Human vastus lateralis Type I and Type II muscle fibre pools before and after four weeks of inhaled terbutaline

Young healthy men inhaled the selective beta2-adrenergic agonist terbutaline daily (4 mg/day) for four weeks. Beta2-agonists can promote muscle growth without mechanical loading. Single fibres from vastus lateralis biopsies taken before and after treatment were typed by dot blotting for MYH7 (Type I) or MYH2 (Type IIa), and six fibres of one type were pooled per person and time point. Type IIa and IIx fibres were not distinguished.

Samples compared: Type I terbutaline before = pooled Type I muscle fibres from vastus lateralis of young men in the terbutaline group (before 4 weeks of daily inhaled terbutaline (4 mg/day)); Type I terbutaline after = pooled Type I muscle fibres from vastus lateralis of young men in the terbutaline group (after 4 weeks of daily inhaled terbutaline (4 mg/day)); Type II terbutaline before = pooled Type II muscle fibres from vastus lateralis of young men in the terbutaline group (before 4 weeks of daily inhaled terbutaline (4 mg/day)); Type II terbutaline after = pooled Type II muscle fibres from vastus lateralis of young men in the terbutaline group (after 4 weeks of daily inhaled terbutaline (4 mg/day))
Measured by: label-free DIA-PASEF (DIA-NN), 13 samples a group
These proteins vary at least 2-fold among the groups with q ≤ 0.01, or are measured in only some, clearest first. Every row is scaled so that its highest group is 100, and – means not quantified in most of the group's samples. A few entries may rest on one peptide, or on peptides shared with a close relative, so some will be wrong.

Myosin-2 (MYH2): Type I terbutaline before = 1, Type I terbutaline after = 2, Type II terbutaline before = 100, Type II terbutaline after = 76; Myosin light chain 3 (MYL3): Type I terbutaline before = 100, Type I terbutaline after = 94, Type II terbutaline before = 3, Type II terbutaline after = 2; Troponin I, slow skeletal muscle (TNNI1): Type I terbutaline before = 90, Type I terbutaline after = 100, Type II terbutaline before = 2, Type II terbutaline after = 2; Myosin-binding protein C, fast-type (MYBPC2): Type I terbutaline before = 2, Type I terbutaline after = 3, Type II terbutaline before = 99, Type II terbutaline after = 100; Troponin C, skeletal muscle (TNNC2): Type I terbutaline before = 3, Type I terbutaline after = 3, Type II terbutaline before = 100, Type II terbutaline after = 81; Troponin C, slow skeletal and cardiac muscles (TNNC1): Type I terbutaline before = 100, Type I terbutaline after = 91, Type II terbutaline before = 3, Type II terbutaline after = 4; Troponin I, fast skeletal muscle (TNNI2): Type I terbutaline before = 3, Type I terbutaline after = 4, Type II terbutaline before = 100, Type II terbutaline after = 86; Tropomyosin alpha-3 chain (TPM3): Type I terbutaline before = 100, Type I terbutaline after = 95, Type II terbutaline before = 4, Type II terbutaline after = 3; Troponin T, fast skeletal muscle (TNNT3): Type I terbutaline before = 4, Type I terbutaline after = 4, Type II terbutaline before = 100, Type II terbutaline after = 94; Sarcoplasmic/endoplasmic reticulum calcium ATPase 2 (ATP2A2): Type I terbutaline before = 100, Type I terbutaline after = 83, Type II terbutaline before = 4, Type II terbutaline after = 4; Myosin light chain 6B (MYL6B): Type I terbutaline before = 100, Type I terbutaline after = 61, Type II terbutaline before = 4, Type II terbutaline after = 4; Troponin T, slow skeletal muscle (TNNT1): Type I terbutaline before = 99, Type I terbutaline after = 100, Type II terbutaline before = 5, Type II terbutaline after = 5; Myosin regulatory light chain 2, ventricular/cardiac muscle isoform (MYL2): Type I terbutaline before = 100, Type I terbutaline after = 100, Type II terbutaline before = 4, Type II terbutaline after = 6; PDZ and LIM domain protein 1 (PDLIM1): Type I terbutaline before = 86, Type I terbutaline after = 100, Type II terbutaline before = 6, Type II terbutaline after = 6; Myosin regulatory light chain 11 (MYL11): Type I terbutaline before = 4, Type I terbutaline after = 4, Type II terbutaline before = 100, Type II terbutaline after = 81; Myosin-7 (MYH7): Type I terbutaline before = 100, Type I terbutaline after = 92, Type II terbutaline before = 9, Type II terbutaline after = 9.
Dihydropyrimidinase-related protein 3 (DPYSL3): Type I terbutaline before = 100, Type I terbutaline after = 86, Type II terbutaline before = 16, Type II terbutaline after = 15; L-lactate dehydrogenase B chain (LDHB): Type I terbutaline before = 100, Type I terbutaline after = 95, Type II terbutaline before = 15, Type II terbutaline after = 16; Creatine kinase B-type (CKB): Type I terbutaline before = 100, Type I terbutaline after = 86, Type II terbutaline before = 16, Type II terbutaline after = 15; Isopentenyl-diphosphate delta-isomerase 2 (IDI2): Type I terbutaline before = 90, Type I terbutaline after = 100, Type II terbutaline before = 23, Type II terbutaline after = 17; L-lactate dehydrogenase A chain (LDHA): Type I terbutaline before = 25, Type I terbutaline after = 24, Type II terbutaline before = 100, Type II terbutaline after = 98; Myosin light chain 1/3, skeletal muscle isoform (MYL1): Type I terbutaline before = 27, Type I terbutaline after = 26, Type II terbutaline before = 100, Type II terbutaline after = 92; Myosin-1 (MYH1): Type I terbutaline before = 4, Type I terbutaline after = 5, Type II terbutaline before = 100, Type II terbutaline after = 70; Calsequestrin-2 (CASQ2): Type I terbutaline before = 100, Type I terbutaline after = 82, Type II terbutaline before = 26, Type II terbutaline after = 22; Adenylate kinase isoenzyme 1 (AK1): Type I terbutaline before = 33, Type I terbutaline after = 36, Type II terbutaline before = 97, Type II terbutaline after = 100; Sarcoplasmic/endoplasmic reticulum calcium ATPase 1 (ATP2A1): Type I terbutaline before = 33, Type I terbutaline after = 32, Type II terbutaline before = 100, Type II terbutaline after = 86; Phosphoglycerate kinase 1 (PGK1): Type I terbutaline before = 37, Type I terbutaline after = 42, Type II terbutaline before = 98, Type II terbutaline after = 100; NADH-cytochrome b5 reductase 1 (CYB5R1): Type I terbutaline before = 92, Type I terbutaline after = 100, Type II terbutaline before = 40, Type II terbutaline after = 39; Heat shock protein beta-6 (HSPB6): Type I terbutaline before = 100, Type I terbutaline after = 87, Type II terbutaline before = 37, Type II terbutaline after = 35; Glycerol-3-phosphate dehydrogenase, mitochondrial (GPD2): Type I terbutaline before = 42, Type I terbutaline after = 40, Type II terbutaline before = 100, Type II terbutaline after = 84; Beta-enolase (ENO3): Type I terbutaline before = 39, Type I terbutaline after = 40, Type II terbutaline before = 100, Type II terbutaline after = 91; Phosphoglucomutase-like protein 5 (PGM5): Type I terbutaline before = 100, Type I terbutaline after = 100, Type II terbutaline before = 37, Type II terbutaline after = 41.
PDZ and LIM domain protein 7 (PDLIM7): Type I terbutaline before = 35, Type I terbutaline after = 36, Type II terbutaline before = 100, Type II terbutaline after = 79; Glycerol-3-phosphate dehydrogenase [NAD(+)], cytoplasmic (GPD1): Type I terbutaline before = 43, Type I terbutaline after = 46, Type II terbutaline before = 100, Type II terbutaline after = 96; Cytosolic 10-formyltetrahydrofolate dehydrogenase (ALDH1L1): Type I terbutaline before = 42, Type I terbutaline after = 45, Type II terbutaline before = 85, Type II terbutaline after = 100; Copper homeostasis protein cutC homolog (CUTC): Type I terbutaline before = 41, Type I terbutaline after = 41, Type II terbutaline before = 100, Type II terbutaline after = 86; Cocaine esterase (CES2): Type I terbutaline before = 79, Type I terbutaline after = 100, Type II terbutaline before = 37, Type II terbutaline after = 45; Serine/threonine-protein phosphatase 2B catalytic subunit beta isoform (PPP3CB): Type I terbutaline before = 47, Type I terbutaline after = 50, Type II terbutaline before = 98, Type II terbutaline after = 100; ATP-dependent 6-phosphofructokinase, muscle type (PFKM): Type I terbutaline before = 46, Type I terbutaline after = 52, Type II terbutaline before = 100, Type II terbutaline after = 97; Glyceraldehyde-3-phosphate dehydrogenase (GAPDH): Type I terbutaline before = 43, Type I terbutaline after = 50, Type II terbutaline before = 100, Type II terbutaline after = 88; Carboxymethylenebutenolidase homolog (CMBL): Type I terbutaline before = 48, Type I terbutaline after = 46, Type II terbutaline before = 100, Type II terbutaline after = 94; Perilipin-5 (PLIN5): Type I terbutaline before = 100, Type I terbutaline after = 71, Type II terbutaline before = 43, Type II terbutaline after = 35; N(G),N(G)-dimethylarginine dimethylaminohydrolase 1 (DDAH1): Type I terbutaline before = 43, Type I terbutaline after = 47, Type II terbutaline before = 100, Type II terbutaline after = 97; Protein unc-45 homolog B (UNC45B): Type I terbutaline before = 42, Type I terbutaline after = 50, Type II terbutaline before = 86, Type II terbutaline after = 100; Glycogen phosphorylase, muscle form (PYGM): Type I terbutaline before = 44, Type I terbutaline after = 48, Type II terbutaline before = 100, Type II terbutaline after = 88; Enoyl-CoA delta isomerase 2 (ECI2): Type I terbutaline before = 100, Type I terbutaline after = 85, Type II terbutaline before = 53, Type II terbutaline after = 42; Carnitine O-palmitoyltransferase 1, muscle isoform (CPT1B): Type I terbutaline before = 100, Type I terbutaline after = 81, Type II terbutaline before = 48, Type II terbutaline after = 38; Inositol polyphosphate 1-phosphatase (INPP1): Type I terbutaline before = 46, Type I terbutaline after = 44, Type II terbutaline before = 97, Type II terbutaline after = 100.
Protein S100-A13 (S100A13): Type I terbutaline before = 28, Type I terbutaline after = 36, Type II terbutaline before = 65, Type II terbutaline after = 100; Ribokinase (RBKS): Type I terbutaline before = 100, Type I terbutaline after = 95, Type II terbutaline before = 50, Type II terbutaline after = 43; Atypical kinase COQ8A, mitochondrial (COQ8A): Type I terbutaline before = 100, Type I terbutaline after = 93, Type II terbutaline before = 64, Type II terbutaline after = 49; Aldo-keto reductase family 1 member C3 (AKR1C3): Type I terbutaline before = 68, Type I terbutaline after = 100, Type II terbutaline before = 29, Type II terbutaline after = 44; Short-chain specific acyl-CoA dehydrogenase, mitochondrial (ACADS): Type I terbutaline before = 100, Type I terbutaline after = 89, Type II terbutaline before = 60, Type II terbutaline after = 46; Hydroxysteroid dehydrogenase-like protein 2 (HSDL2): Type I terbutaline before = 100, Type I terbutaline after = 83, Type II terbutaline before = 53, Type II terbutaline after = 45; Proline-rich protein 33 (PRR33): Type I terbutaline before = 42, Type I terbutaline after = 51, Type II terbutaline before = 100, Type II terbutaline after = 98; Short/branched chain specific acyl-CoA dehydrogenase, mitochondrial (ACADSB): Type I terbutaline before = 100, Type I terbutaline after = 93, Type II terbutaline before = 60, Type II terbutaline after = 49; Aldehyde dehydrogenase 1A1 (ALDH1A1): Type I terbutaline before = 100, Type I terbutaline after = 85, Type II terbutaline before = 54, Type II terbutaline after = 46; Phosphorylase b kinase regulatory subunit alpha, skeletal muscle isoform (PHKA1): Type I terbutaline before = 48, Type I terbutaline after = 49, Type II terbutaline before = 100, Type II terbutaline after = 97; Non-selective voltage-gated ion channel VDAC3 (VDAC3): Type I terbutaline before = 100, Type I terbutaline after = 76, Type II terbutaline before = 52, Type II terbutaline after = 35; Fructose-1,6-bisphosphatase isozyme 2 (FBP2): Type I terbutaline before = 47, Type I terbutaline after = 47, Type II terbutaline before = 96, Type II terbutaline after = 100; Myomesin-3 (MYOM3): Type I terbutaline before = 100, Type I terbutaline after = 85, Type II terbutaline before = 54, Type II terbutaline after = 47; Phosphorylase b kinase gamma catalytic chain, skeletal muscle/heart isoform (PHKG1): Type I terbutaline before = 49, Type I terbutaline after = 48, Type II terbutaline before = 100, Type II terbutaline after = 93; Cytochrome c oxidase copper chaperone (COX17): Type I terbutaline before = 52, Type I terbutaline after = 43, Type II terbutaline before = 94, Type II terbutaline after = 100; Junctophilin-1 (JPH1): Type I terbutaline before = 47, Type I terbutaline after = 52, Type II terbutaline before = 94, Type II terbutaline after = 100.
Beta-1-syntrophin (SNTB1): Type I terbutaline before = 49, Type I terbutaline after = 53, Type II terbutaline before = 100, Type II terbutaline after = 98; Smoothelin-like protein 2 (SMTNL2): Type I terbutaline before = 48, Type I terbutaline after = 53, Type II terbutaline before = 88, Type II terbutaline after = 100; Non-selective voltage-gated ion channel VDAC1 (VDAC1): Type I terbutaline before = 100, Type I terbutaline after = 88, Type II terbutaline before = 59, Type II terbutaline after = 49; NADH dehydrogenase [ubiquinone] 1 beta subcomplex subunit 11, mitochondrial (NDUFB11): Type I terbutaline before = 100, Type I terbutaline after = 92, Type II terbutaline before = 56, Type II terbutaline after = 48; Aldo-keto reductase family 1 member C2 (AKR1C2): Type I terbutaline before = 84, Type I terbutaline after = 100, Type II terbutaline before = 40, Type II terbutaline after = 69; Cytochrome b-c1 complex subunit 9 (UQCR10): Type I terbutaline before = 100, Type I terbutaline after = 97, Type II terbutaline before = 43, Type II terbutaline after = 49; Smoothelin-like protein 1 (SMTNL1): Type I terbutaline before = 100, Type I terbutaline after = 86, Type II terbutaline before = 58, Type II terbutaline after = 48; Glutaredoxin-1 (GLRX): Type I terbutaline before = 48, Type I terbutaline after = 53, Type II terbutaline before = 100, Type II terbutaline after = 92; Small ribosomal subunit protein eS4, X isoform (RPS4X): Type I terbutaline before = 81, Type I terbutaline after = 100, Type II terbutaline before = 49, Type II terbutaline after = 58; Actin, alpha cardiac muscle 1 (ACTC1): Type I terbutaline before = 100, Type I terbutaline after = 84, Type II terbutaline before = 43, Type II terbutaline after = 56; NADH dehydrogenase [ubiquinone] 1 beta subcomplex subunit 3 (NDUFB3): Type I terbutaline before = 100, Type I terbutaline after = 81, Type II terbutaline before = 64, Type II terbutaline after = 48; Mimecan (OGN): Type I terbutaline before = 47, Type I terbutaline after = 62, Type II terbutaline before = 100, Type II terbutaline after = 95; Small muscular protein (SMPX): Type I terbutaline before = 100, Type I terbutaline after = 80, Type II terbutaline before = 60, Type II terbutaline after = 47; Ferritin light chain (FTL): Type I terbutaline before = 49, Type I terbutaline after = 77, Type II terbutaline before = 62, Type II terbutaline after = 100.

The Type I and Type II pools separate sharply on contractile isoforms. Slow troponins, MYL2, MYL3, MYH7 and ATP2A2 are highest in the Type I pools, while fast troponins, MYBPC2, MYH2, MYH1 and ATP2A1 are highest in the Type II pools. Glycolytic and high-turnover energy enzymes such as LDHA, PGK1 and AK1 are also higher in the Type II pools, and LDHB, CKB and CASQ2 in the Type I pools.